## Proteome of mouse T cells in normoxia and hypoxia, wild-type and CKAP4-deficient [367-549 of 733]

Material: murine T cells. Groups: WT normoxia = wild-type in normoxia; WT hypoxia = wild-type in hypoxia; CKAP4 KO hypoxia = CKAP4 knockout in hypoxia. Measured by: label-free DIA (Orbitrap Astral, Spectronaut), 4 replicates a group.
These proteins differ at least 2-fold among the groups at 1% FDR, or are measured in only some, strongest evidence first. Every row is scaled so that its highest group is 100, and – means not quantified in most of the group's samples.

Selplg (P-selectin glycoprotein ligand 1) [Q62170]: WT normoxia = 42, WT hypoxia = 66, CKAP4 KO hypoxia = 100; Il12rb2 (Interleukin-12 receptor subunit beta-2) [P97378]: WT normoxia = 43, WT hypoxia = 78, CKAP4 KO hypoxia = 100; Creld1 (Protein disulfide isomerase Creld1) [Q91XD7]: WT normoxia = 42, WT hypoxia = 86, CKAP4 KO hypoxia = 100; D8Ertd738e (Leydig cell tumor 10 kDa protein homolog) [Q8R1F0]: WT normoxia = 100, WT hypoxia = 46, CKAP4 KO hypoxia = 48; Tspan31 (Tetraspanin-31) [Q9CQ88]: WT normoxia = 34, WT hypoxia = 67, CKAP4 KO hypoxia = 100; Atp1a1 (Sodium/potassium-transporting ATPase subunit alpha-1) [Q8VDN2]: WT normoxia = 31, WT hypoxia = 69, CKAP4 KO hypoxia = 100; Tor4a (Torsin-4A) [Q8BH02]: WT normoxia = 39, WT hypoxia = 83, CKAP4 KO hypoxia = 100; Itgal (Integrin alpha-L) [P24063]: WT normoxia = 39, WT hypoxia = 74, CKAP4 KO hypoxia = 100; Fam83d (Protein FAM83D) [Q9D7I8]: WT normoxia = 46, WT hypoxia = 100, CKAP4 KO hypoxia = 73; Jaml (Junctional adhesion molecule-like) [Q80UL9]: WT normoxia = 37, WT hypoxia = 64, CKAP4 KO hypoxia = 100; Pik3r2 (Phosphatidylinositol 3-kinase regulatory subunit beta) [O08908]: WT normoxia = 100, WT hypoxia = 58, CKAP4 KO hypoxia = 41; Tgoln1 (Trans-Golgi network integral membrane protein 1) [Q62313]: WT normoxia = 42, WT hypoxia = 93, CKAP4 KO hypoxia = 100; Pign (GPI ethanolamine phosphate transferase 1) [Q9R1S3]: WT normoxia = 43, WT hypoxia = 96, CKAP4 KO hypoxia = 100; Ly75 (Lymphocyte antigen 75) [Q60767]: WT normoxia = 35, WT hypoxia = 69, CKAP4 KO hypoxia = 100; Psen2 (Presenilin-2) [Q61144]: WT normoxia = 37, WT hypoxia = 75, CKAP4 KO hypoxia = 100; Phospho1 (Phosphoethanolamine/phosphocholine phosphatase) [Q8R2H9]: WT normoxia = 34, WT hypoxia = 85, CKAP4 KO hypoxia = 100; Pdcd1 (Programmed cell death protein 1) [Q02242]: WT normoxia = 36, WT hypoxia = 79, CKAP4 KO hypoxia = 100; Clybl (Citramalyl-CoA lyase, mitochondrial) [Q8R4N0]: WT normoxia = 32, WT hypoxia = 72, CKAP4 KO hypoxia = 100; Letmd1 (LETM1 domain-containing protein 1) [Q924L1]: WT normoxia = 24, WT hypoxia = 58, CKAP4 KO hypoxia = 100; Epx (Eosinophil peroxidase) [P49290]: WT normoxia = –, WT hypoxia = 36, CKAP4 KO hypoxia = 100; Cd6 (T-cell differentiation antigen CD6) [Q61003]: WT normoxia = 37, WT hypoxia = 76, CKAP4 KO hypoxia = 100; Abcc1 (Multidrug resistance-associated protein 1) [O35379]: WT normoxia = 30, WT hypoxia = 66, CKAP4 KO hypoxia = 100; Ccdc117 (Coiled-coil domain-containing protein 117) [Q6PB51]: WT normoxia = 100, WT hypoxia = 61, CKAP4 KO hypoxia = 38.
Il1r2 (Interleukin-1 receptor type 2) [P27931]: WT normoxia = –, WT hypoxia = 35, CKAP4 KO hypoxia = 100; Ak4 (Adenylate kinase 4, mitochondrial) [Q9WUR9]: WT normoxia = 32, WT hypoxia = 78, CKAP4 KO hypoxia = 100; Abcb1b (ATP-dependent translocase ABCB1) [P06795]: WT normoxia = 32, WT hypoxia = 65, CKAP4 KO hypoxia = 100; Dhodh (Dihydroorotate dehydrogenase (quinone), mitochondrial) [O35435]: WT normoxia = 26, WT hypoxia = 59, CKAP4 KO hypoxia = 100; Coq7 (NADPH-dependent 3-demethoxyubiquinone 3-hydroxylase, mitochondrial) [P97478]: WT normoxia = 33, WT hypoxia = 81, CKAP4 KO hypoxia = 100; Rgs19 (Regulator of G-protein signaling 19) [Q9CX84]: WT normoxia = 37, WT hypoxia = 72, CKAP4 KO hypoxia = 100; Psen1 (Presenilin-1) [P49769]: WT normoxia = 30, WT hypoxia = 53, CKAP4 KO hypoxia = 100; Prg2 (Bone marrow proteoglycan) [Q61878]: WT normoxia = –, WT hypoxia = 38, CKAP4 KO hypoxia = 100; Prxl2a (Peroxiredoxin-like 2A) [Q9CYH2]: WT normoxia = 49, WT hypoxia = 66, CKAP4 KO hypoxia = 100; Gsdme (Gasdermin-E) [Q9Z2D3]: WT normoxia = 47, WT hypoxia = 95, CKAP4 KO hypoxia = 100; Slc44a1 (Choline transporter-like protein 1) [Q6X893]: WT normoxia = 28, WT hypoxia = 61, CKAP4 KO hypoxia = 100; E2f2 (Transcription factor E2F2) [P56931]: WT normoxia = 100, WT hypoxia = 56, CKAP4 KO hypoxia = 42; Col6a1 (Collagen alpha-1(VI) chain) [Q04857]: WT normoxia = –, WT hypoxia = 39, CKAP4 KO hypoxia = 100; Alg11 (GDP-Man:Man(3)GlcNAc(2)-PP-Dol alpha-1,2-mannosyltransferase) [Q3TZM9]: WT normoxia = 49, WT hypoxia = 84, CKAP4 KO hypoxia = 100; Nceh1 (Neutral cholesterol ester hydrolase 1) [Q8BLF1]: WT normoxia = 48, WT hypoxia = 87, CKAP4 KO hypoxia = 100; Cd9 (CD9 antigen) [P40240]: WT normoxia = 36, WT hypoxia = 89, CKAP4 KO hypoxia = 100; Jun (Transcription factor Jun) [P05627]: WT normoxia = 42, WT hypoxia = 55, CKAP4 KO hypoxia = 100; Asf1b (Histone chaperone ASF1B) [Q9DAP7]: WT normoxia = 100, WT hypoxia = 58, CKAP4 KO hypoxia = 48; Peds1 (Plasmanylethanolamine desaturase 1) [Q99LQ7]: WT normoxia = 44, WT hypoxia = 76, CKAP4 KO hypoxia = 100; Ugcg (Ceramide glucosyltransferase) [O88693]: WT normoxia = 40, WT hypoxia = 63, CKAP4 KO hypoxia = 100; Adcy7 (Adenylate cyclase type 7) [P51829]: WT normoxia = 34, WT hypoxia = 61, CKAP4 KO hypoxia = 100; Lrrc20 (Leucine-rich repeat-containing protein 20) [Q8CI70]: WT normoxia = 100, WT hypoxia = 42, CKAP4 KO hypoxia = 42; Stx12 (Syntaxin-12) [Q9ER00]: WT normoxia = 42, WT hypoxia = 72, CKAP4 KO hypoxia = 100.
Atp11c (Phospholipid-transporting ATPase 11C) [Q9QZW0]: WT normoxia = 32, WT hypoxia = 66, CKAP4 KO hypoxia = 100; Slc6a6 (Sodium- and chloride-dependent taurine transporter) [O35316]: WT normoxia = 36, WT hypoxia = 70, CKAP4 KO hypoxia = 100; Galnt3 (Polypeptide N-acetylgalactosaminyltransferase 3) [P70419]: WT normoxia = 48, WT hypoxia = 84, CKAP4 KO hypoxia = 100; Pigp (Phosphatidylinositol N-acetylglucosaminyltransferase subunit P) [Q9JHG1]: WT normoxia = 43, WT hypoxia = 82, CKAP4 KO hypoxia = 100; Lamtor1 (Ragulator complex protein LAMTOR1) [Q9CQ22]: WT normoxia = 50, WT hypoxia = 79, CKAP4 KO hypoxia = 100; Tmem256 (Transmembrane protein 256) [Q5F285]: WT normoxia = 26, WT hypoxia = 59, CKAP4 KO hypoxia = 100; Itga5 (Integrin alpha-5) [P11688]: WT normoxia = 37, WT hypoxia = 86, CKAP4 KO hypoxia = 100; Acot9 (Acyl-coenzyme A thioesterase 9, mitochondrial) [Q9R0X4]: WT normoxia = 31, WT hypoxia = 69, CKAP4 KO hypoxia = 100; Ccnyl1 (Cyclin-Y-like protein 1) [D3YUJ3]: WT normoxia = 40, WT hypoxia = 83, CKAP4 KO hypoxia = 100; Slc1a4 (Neutral amino acid transporter A) [O35874]: WT normoxia = 36, WT hypoxia = 80, CKAP4 KO hypoxia = 100; Scamp1 (Secretory carrier-associated membrane protein 1) [Q8K021]: WT normoxia = 38, WT hypoxia = 78, CKAP4 KO hypoxia = 100; Slc39a8 (Metal cation symporter ZIP8) [Q91W10]: WT normoxia = 35, WT hypoxia = 79, CKAP4 KO hypoxia = 100; Tapbpl (Tapasin-related protein) [Q8VD31]: WT normoxia = 45, WT hypoxia = 83, CKAP4 KO hypoxia = 100; Slc35a2 (UDP-galactose translocator) [Q9R0M8]: WT normoxia = 39, WT hypoxia = 74, CKAP4 KO hypoxia = 100; Iba57 (Iron-sulfur cluster assembly factor IBA57, mitochondrial) [Q8CAK1]: WT normoxia = 30, WT hypoxia = 64, CKAP4 KO hypoxia = 100; Slc16a1 (Monocarboxylate transporter 1) [P53986]: WT normoxia = 37, WT hypoxia = 82, CKAP4 KO hypoxia = 100; St6galnac4 (Alpha-N-acetyl-neuraminyl-2,3-beta-galactosyl-1,3-N-acetyl-galactosaminide alpha-2,6-sialyltransferase) [Q9R2B6]: WT normoxia = 39, WT hypoxia = 75, CKAP4 KO hypoxia = 100; Igf2r (Cation-independent mannose-6-phosphate receptor) [Q07113]: WT normoxia = 40, WT hypoxia = 69, CKAP4 KO hypoxia = 100; Arhgef12 (Rho guanine nucleotide exchange factor 12) [Q8R4H2]: WT normoxia = 39, WT hypoxia = 73, CKAP4 KO hypoxia = 100; Slc12a6 (Solute carrier family 12 member 6) [Q924N4]: WT normoxia = 34, WT hypoxia = 86, CKAP4 KO hypoxia = 100; Selenon (Selenoprotein N) [D3Z2R5]: WT normoxia = 37, WT hypoxia = 100, CKAP4 KO hypoxia = 97; Il27ra (Interleukin-27 receptor subunit alpha) [O70394]: WT normoxia = 36, WT hypoxia = 71, CKAP4 KO hypoxia = 100; Cd27 (CD27 antigen) [P41272]: WT normoxia = 36, WT hypoxia = 73, CKAP4 KO hypoxia = 100.
Q8BGK9 (Uncharacterized protein C3orf18 homolog): WT normoxia = 43, WT hypoxia = 65, CKAP4 KO hypoxia = 100; Spin4 (Spindlin-4) [Q8K1L2]: WT normoxia = 43, WT hypoxia = 97, CKAP4 KO hypoxia = 100; Ftl1 (Ferritin light chain 1) [P29391]: WT normoxia = 45, WT hypoxia = 87, CKAP4 KO hypoxia = 100; Lime1 (Lck-interacting transmembrane adapter 1) [Q9EQR5]: WT normoxia = 40, WT hypoxia = 74, CKAP4 KO hypoxia = 100; Aldh2 (Aldehyde dehydrogenase, mitochondrial) [P47738]: WT normoxia = 31, WT hypoxia = 81, CKAP4 KO hypoxia = 100; Sypl1 (Synaptophysin-like protein 1) [O09117]: WT normoxia = 43, WT hypoxia = 79, CKAP4 KO hypoxia = 100; Slc1a5 (Neutral amino acid transporter B(0)) [P51912]: WT normoxia = 36, WT hypoxia = 57, CKAP4 KO hypoxia = 100; Slc39a11 (Zinc transporter ZIP11) [Q8BWY7]: WT normoxia = 42, WT hypoxia = 79, CKAP4 KO hypoxia = 100; Dennd5a (DENN domain-containing protein 5A) [Q6PAL8]: WT normoxia = 100, WT hypoxia = 61, CKAP4 KO hypoxia = 45; Erf (ETS domain-containing transcription factor ERF) [P70459]: WT normoxia = 100, WT hypoxia = 49, CKAP4 KO hypoxia = 40; Man1a1 (Mannosyl-oligosaccharide 1,2-alpha-mannosidase IA) [P45700]: WT normoxia = 42, WT hypoxia = 71, CKAP4 KO hypoxia = 100; Ano6 (Anoctamin-6) [Q6P9J9]: WT normoxia = 39, WT hypoxia = 75, CKAP4 KO hypoxia = 100; Kiaa2013 (Uncharacterized protein KIAA2013) [Q91X21]: WT normoxia = 44, WT hypoxia = 73, CKAP4 KO hypoxia = 100; Atp9b (Probable phospholipid-transporting ATPase IIB) [P98195]: WT normoxia = 39, WT hypoxia = 73, CKAP4 KO hypoxia = 100; Pam16 (Mitochondrial import inner membrane translocase subunit TIM16) [Q9CQV1]: WT normoxia = 38, WT hypoxia = 78, CKAP4 KO hypoxia = 100; Slc35f6 (Solute carrier family 35 member F6) [Q8VE96]: WT normoxia = 33, WT hypoxia = 66, CKAP4 KO hypoxia = 100; Bend5 (BEN domain-containing protein 5) [Q8C6D4]: WT normoxia = 39, WT hypoxia = 100, CKAP4 KO hypoxia = 81; Tm9sf4 (Transmembrane 9 superfamily member 4) [Q8BH24]: WT normoxia = 42, WT hypoxia = 76, CKAP4 KO hypoxia = 100; Gng12 (Guanine nucleotide-binding protein G(I)/G(S)/G(O) subunit gamma-12) [Q9DAS9]: WT normoxia = 47, WT hypoxia = 85, CKAP4 KO hypoxia = 100; Dbi (Acyl-CoA-binding protein) [P31786]: WT normoxia = 100, WT hypoxia = 48, CKAP4 KO hypoxia = 55; Evi2b (Protein EVI2B) [Q8VD58]: WT normoxia = 41, WT hypoxia = 69, CKAP4 KO hypoxia = 100; Fdx1 (Adrenodoxin, mitochondrial) [P46656]: WT normoxia = 34, WT hypoxia = 77, CKAP4 KO hypoxia = 100; Hs2st1 (Heparan sulfate 2-O-sulfotransferase 1) [Q8R3H7]: WT normoxia = 43, WT hypoxia = 81, CKAP4 KO hypoxia = 100.
Pptc7 (Protein phosphatase PTC7 homolog) [Q6NVE9]: WT normoxia = 32, WT hypoxia = 72, CKAP4 KO hypoxia = 100; Rnf149 (E3 ubiquitin-protein ligase RNF149) [Q3U2C5]: WT normoxia = 32, WT hypoxia = 49, CKAP4 KO hypoxia = 100; C1galt1 (Glycoprotein-N-acetylgalactosamine 3-beta-galactosyltransferase 1) [Q9JJ06]: WT normoxia = 41, WT hypoxia = 70, CKAP4 KO hypoxia = 100; Adck1 (AarF domain-containing protein kinase 1) [Q9D0L4]: WT normoxia = 33, WT hypoxia = 79, CKAP4 KO hypoxia = 100; Capn5 (Calpain-5) [O08688]: WT normoxia = 41, WT hypoxia = 70, CKAP4 KO hypoxia = 100; Slamf1 (Signaling lymphocytic activation molecule) [Q9QUM4]: WT normoxia = 45, WT hypoxia = 100, CKAP4 KO hypoxia = 99; Cntn1 (Contactin-1) [P12960]: WT normoxia = –, WT hypoxia = 46, CKAP4 KO hypoxia = 100; Glt8d1 (Glycosyltransferase 8 domain-containing protein 1) [Q6NSU3]: WT normoxia = 40, WT hypoxia = 75, CKAP4 KO hypoxia = 100; Tm9sf3 (Transmembrane 9 superfamily member 3) [Q9ET30]: WT normoxia = 47, WT hypoxia = 80, CKAP4 KO hypoxia = 100; Q99KU6 (Bombesin receptor-activated protein C6orf89 homolog): WT normoxia = 37, WT hypoxia = 72, CKAP4 KO hypoxia = 100; Gpr108 (Protein GPR108) [Q91WD0]: WT normoxia = 39, WT hypoxia = 81, CKAP4 KO hypoxia = 100; Abcc4 (ATP-binding cassette sub-family C member 4) [E9Q236]: WT normoxia = 34, WT hypoxia = 64, CKAP4 KO hypoxia = 100; Il4r (Interleukin-4 receptor subunit alpha) [P16382]: WT normoxia = 40, WT hypoxia = 62, CKAP4 KO hypoxia = 100; Rp2 (Protein XRP2) [Q9EPK2]: WT normoxia = 40, WT hypoxia = 74, CKAP4 KO hypoxia = 100; Coq8b (Atypical kinase COQ8B, mitochondrial) [Q566J8]: WT normoxia = 29, WT hypoxia = 64, CKAP4 KO hypoxia = 100; Mcur1 (Mitochondrial calcium uniporter regulator 1) [Q9CXD6]: WT normoxia = 28, WT hypoxia = 68, CKAP4 KO hypoxia = 100; Ndfip2 (NEDD4 family-interacting protein 2) [Q91ZP6]: WT normoxia = 39, WT hypoxia = 56, CKAP4 KO hypoxia = 100; Acadm (Medium-chain specific acyl-CoA dehydrogenase, mitochondrial) [P45952]: WT normoxia = 30, WT hypoxia = 60, CKAP4 KO hypoxia = 100; Il2rb (Interleukin-2 receptor subunit beta) [P16297]: WT normoxia = 44, WT hypoxia = 58, CKAP4 KO hypoxia = 100; Clec2d (C-type lectin domain family 2 member D) [Q91V08]: WT normoxia = 39, WT hypoxia = 73, CKAP4 KO hypoxia = 100; Bcl9l (B-cell CLL/lymphoma 9-like protein) [Q67FY2]: WT normoxia = 100, WT hypoxia = 48, CKAP4 KO hypoxia = 44; Cant1 (Soluble calcium-activated nucleotidase 1) [Q8VCF1]: WT normoxia = 42, WT hypoxia = 80, CKAP4 KO hypoxia = 100; C1galt1c1 (C1GALT1-specific chaperone 1) [Q9JMG2]: WT normoxia = 44, WT hypoxia = 74, CKAP4 KO hypoxia = 100.
Vamp7 (Vesicle-associated membrane protein 7) [P70280]: WT normoxia = 48, WT hypoxia = 84, CKAP4 KO hypoxia = 100; Them4 (Acyl-coenzyme A thioesterase THEM4) [Q3UUI3]: WT normoxia = 29, WT hypoxia = 65, CKAP4 KO hypoxia = 100; Cox6a1 (Cytochrome c oxidase subunit 6A1, mitochondrial) [P43024]: WT normoxia = 100, WT hypoxia = 43, CKAP4 KO hypoxia = 56; Ier3ip1 (Immediate early response 3-interacting protein 1) [Q9CR20]: WT normoxia = 32, WT hypoxia = 88, CKAP4 KO hypoxia = 100; Mul1 (Mitochondrial ubiquitin ligase activator of NFKB 1) [Q8VCM5]: WT normoxia = 32, WT hypoxia = 70, CKAP4 KO hypoxia = 100; Slc43a2 (Large neutral amino acids transporter small subunit 4) [Q8CGA3]: WT normoxia = 32, WT hypoxia = 57, CKAP4 KO hypoxia = 100; Slc9a1 (Sodium/hydrogen exchanger 1) [Q61165]: WT normoxia = 37, WT hypoxia = 65, CKAP4 KO hypoxia = 100; Wars2 (Tryptophan--tRNA ligase, mitochondrial) [Q9CYK1]: WT normoxia = 33, WT hypoxia = 66, CKAP4 KO hypoxia = 100; Acot2 (Acyl-coenzyme A thioesterase 2, mitochondrial) [Q9QYR9]: WT normoxia = 35, WT hypoxia = 78, CKAP4 KO hypoxia = 100; H2-D1 (H-2 class I histocompatibility antigen, D-B alpha chain) [P01899]: WT normoxia = 44, WT hypoxia = 70, CKAP4 KO hypoxia = 100; Slc39a14 (Metal cation symporter ZIP14) [Q75N73]: WT normoxia = 32, WT hypoxia = 51, CKAP4 KO hypoxia = 100; Mterf2 (Transcription termination factor 2, mitochondrial) [Q8BKY8]: WT normoxia = 30, WT hypoxia = 66, CKAP4 KO hypoxia = 100; Tmem71 (Transmembrane protein 71) [Q149F5]: WT normoxia = 37, WT hypoxia = 90, CKAP4 KO hypoxia = 100; Micu2 (Calcium uptake protein 2, mitochondrial) [Q8CD10]: WT normoxia = 42, WT hypoxia = 81, CKAP4 KO hypoxia = 100; Aamdc (Mth938 domain-containing protein) [Q8R0P4]: WT normoxia = 100, WT hypoxia = 59, CKAP4 KO hypoxia = 44; Piga (Phosphatidylinositol N-acetylglucosaminyltransferase subunit A) [Q64323]: WT normoxia = 48, WT hypoxia = 100, CKAP4 KO hypoxia = 95; Hras (GTPase HRas) [Q61411]: WT normoxia = 43, WT hypoxia = 74, CKAP4 KO hypoxia = 100; Lat (Linker for activation of T-cells family member 1) [O54957]: WT normoxia = 43, WT hypoxia = 81, CKAP4 KO hypoxia = 100; Atp2b4 (Plasma membrane calcium-transporting ATPase 4) [Q6Q477]: WT normoxia = 34, WT hypoxia = 64, CKAP4 KO hypoxia = 100; Pdlim1 (PDZ and LIM domain protein 1) [O70400]: WT normoxia = 100, WT hypoxia = 60, CKAP4 KO hypoxia = 48; Dnph1 (5-hydroxymethyl-dUMP N-hydrolase) [Q80VJ3]: WT normoxia = 100, WT hypoxia = 66, CKAP4 KO hypoxia = 48; Dctpp1 (dCTP pyrophosphatase 1) [Q9QY93]: WT normoxia = 100, WT hypoxia = 59, CKAP4 KO hypoxia = 48; Flot2 (Flotillin-2) [Q60634]: WT normoxia = 37, WT hypoxia = 70, CKAP4 KO hypoxia = 100.
Dipk1a (Divergent protein kinase domain 1A) [Q9D6I7]: WT normoxia = 40, WT hypoxia = 80, CKAP4 KO hypoxia = 100; Pdk1 ([Pyruvate dehydrogenase (acetyl-transferring)] kinase isozyme 1, mitochondrial) [Q8BFP9]: WT normoxia = 32, WT hypoxia = 69, CKAP4 KO hypoxia = 100; Mbtps2 (Membrane-bound transcription factor site-2 protease) [Q8CHX6]: WT normoxia = 49, WT hypoxia = 79, CKAP4 KO hypoxia = 100; Myo10 (Unconventional myosin-X) [F8VQB6]: WT normoxia = 49, WT hypoxia = 70, CKAP4 KO hypoxia = 100; Bacc1 (BPTF-associated chromatin complex component 1) [Q9DCT6]: WT normoxia = 100, WT hypoxia = 54, CKAP4 KO hypoxia = 50; Slc43a3 (Equilibrative nucleobase transporter 1) [A2AVZ9]: WT normoxia = 37, WT hypoxia = 82, CKAP4 KO hypoxia = 100; Man1a2 (Mannosyl-oligosaccharide 1,2-alpha-mannosidase IB) [P39098]: WT normoxia = 47, WT hypoxia = 78, CKAP4 KO hypoxia = 100; Flot1 (Flotillin-1) [O08917]: WT normoxia = 40, WT hypoxia = 75, CKAP4 KO hypoxia = 100; Btla (B- and T-lymphocyte attenuator) [Q7TSA3]: WT normoxia = 37, WT hypoxia = 99, CKAP4 KO hypoxia = 100; Abhd13 (Protein ABHD13) [Q80UX8]: WT normoxia = 46, WT hypoxia = 85, CKAP4 KO hypoxia = 100; Ptrh2 (Peptidyl-tRNA hydrolase 2, mitochondrial) [Q8R2Y8]: WT normoxia = 40, WT hypoxia = 80, CKAP4 KO hypoxia = 100; Fam3a (Protein FAM3A) [Q9D8T0]: WT normoxia = 41, WT hypoxia = 67, CKAP4 KO hypoxia = 100; Gna13 (Guanine nucleotide-binding protein subunit alpha-13) [P27601]: WT normoxia = 41, WT hypoxia = 77, CKAP4 KO hypoxia = 100; Mfsd6 (Major facilitator superfamily domain-containing protein 6) [Q8CBH5]: WT normoxia = 42, WT hypoxia = 80, CKAP4 KO hypoxia = 100; Slc7a1 (High affinity cationic amino acid transporter 1) [Q09143]: WT normoxia = 35, WT hypoxia = 64, CKAP4 KO hypoxia = 100; Map3k20 (Mitogen-activated protein kinase kinase kinase 20) [Q9ESL4]: WT normoxia = 42, WT hypoxia = 100, CKAP4 KO hypoxia = 90; Maip1 (m-AAA protease-interacting protein 1, mitochondrial) [Q8BHE8]: WT normoxia = 34, WT hypoxia = 76, CKAP4 KO hypoxia = 100; Slc38a9 (Neutral amino acid transporter 9) [Q8BGD6]: WT normoxia = 42, WT hypoxia = 82, CKAP4 KO hypoxia = 100; Tmem154 (Transmembrane protein 154) [Q8C4Q9]: WT normoxia = 38, WT hypoxia = 100, CKAP4 KO hypoxia = 80; Micu1 (Calcium uptake protein 1, mitochondrial) [Q8VCX5]: WT normoxia = 42, WT hypoxia = 79, CKAP4 KO hypoxia = 100; Cuedc2 (CUE domain-containing protein 2) [Q9CXX9]: WT normoxia = 100, WT hypoxia = 67, CKAP4 KO hypoxia = 50; Tpst2 (Protein-tyrosine sulfotransferase 2) [O88856]: WT normoxia = 44, WT hypoxia = 72, CKAP4 KO hypoxia = 100; Golga7 (Golgin subfamily A member 7) [Q91W53]: WT normoxia = 41, WT hypoxia = 69, CKAP4 KO hypoxia = 100.
Myo1g (Unconventional myosin-Ig) [Q5SUA5]: WT normoxia = 48, WT hypoxia = 79, CKAP4 KO hypoxia = 100; Stx6 (Syntaxin-6) [Q9JKK1]: WT normoxia = 46, WT hypoxia = 85, CKAP4 KO hypoxia = 100; Mmab (Corrinoid adenosyltransferase MMAB) [Q9D273]: WT normoxia = 36, WT hypoxia = 63, CKAP4 KO hypoxia = 100; Pigo (GPI ethanolamine phosphate transferase 3, catalytic subunit) [Q9JJI6]: WT normoxia = 46, WT hypoxia = 81, CKAP4 KO hypoxia = 100; Mgat2 (Alpha-1,6-mannosyl-glycoprotein 2-beta-N-acetylglucosaminyltransferase) [Q921V5]: WT normoxia = 48, WT hypoxia = 74, CKAP4 KO hypoxia = 100; Acadsb (Short/branched chain specific acyl-CoA dehydrogenase, mitochondrial) [Q9DBL1]: WT normoxia = 32, WT hypoxia = 70, CKAP4 KO hypoxia = 100; Rhbdd1 (Rhomboid-related protein 4) [Q8BHC7]: WT normoxia = 45, WT hypoxia = 99, CKAP4 KO hypoxia = 100; Aqp9 (Aquaporin-9) [Q9JJJ3]: WT normoxia = 36, WT hypoxia = 64, CKAP4 KO hypoxia = 100; Sall2 (Sal-like protein 2) [Q9QX96]: WT normoxia = 44, WT hypoxia = 100, CKAP4 KO hypoxia = 66; Ergic3 (Endoplasmic reticulum-Golgi intermediate compartment protein 3) [Q9CQE7]: WT normoxia = 50, WT hypoxia = 85, CKAP4 KO hypoxia = 100; Atp1b3 (Sodium/potassium-transporting ATPase subunit beta-3) [P97370]: WT normoxia = 37, WT hypoxia = 73, CKAP4 KO hypoxia = 100; Ecsit (Evolutionarily conserved signaling intermediate in Toll pathway, mitochondrial) [Q9QZH6]: WT normoxia = 33, WT hypoxia = 64, CKAP4 KO hypoxia = 100; B3gat3 (Galactosylgalactosylxylosylprotein 3-beta-glucuronosyltransferase 3) [P58158]: WT normoxia = 43, WT hypoxia = 67, CKAP4 KO hypoxia = 100; Csgalnact2 (Chondroitin sulfate N-acetylgalactosaminyltransferase 2) [Q8C1F4]: WT normoxia = 40, WT hypoxia = 87, CKAP4 KO hypoxia = 100; Slc12a2 (Solute carrier family 12 member 2) [P55012]: WT normoxia = 33, WT hypoxia = 65, CKAP4 KO hypoxia = 100; Lnpep (Leucyl-cystinyl aminopeptidase) [Q8C129]: WT normoxia = 45, WT hypoxia = 79, CKAP4 KO hypoxia = 100; Gnai2 (Guanine nucleotide-binding protein G(i) subunit alpha-2) [P08752]: WT normoxia = 44, WT hypoxia = 73, CKAP4 KO hypoxia = 100; Sit1 (Signaling threshold-regulating transmembrane adapter 1) [Q8C503]: WT normoxia = 43, WT hypoxia = 76, CKAP4 KO hypoxia = 100; Alg1 (Chitobiosyldiphosphodolichol beta-mannosyltransferase) [Q921Q3]: WT normoxia = 49, WT hypoxia = 75, CKAP4 KO hypoxia = 100; Slc12a9 (Solute carrier family 12 member 9) [Q99MR3]: WT normoxia = 41, WT hypoxia = 69, CKAP4 KO hypoxia = 100; Arl2bp (ADP-ribosylation factor-like protein 2-binding protein) [Q9D385]: WT normoxia = 100, WT hypoxia = 60, CKAP4 KO hypoxia = 47; Ubl3 (Ubiquitin-like protein 3) [Q9Z2M6]: WT normoxia = 37, WT hypoxia = 61, CKAP4 KO hypoxia = 100.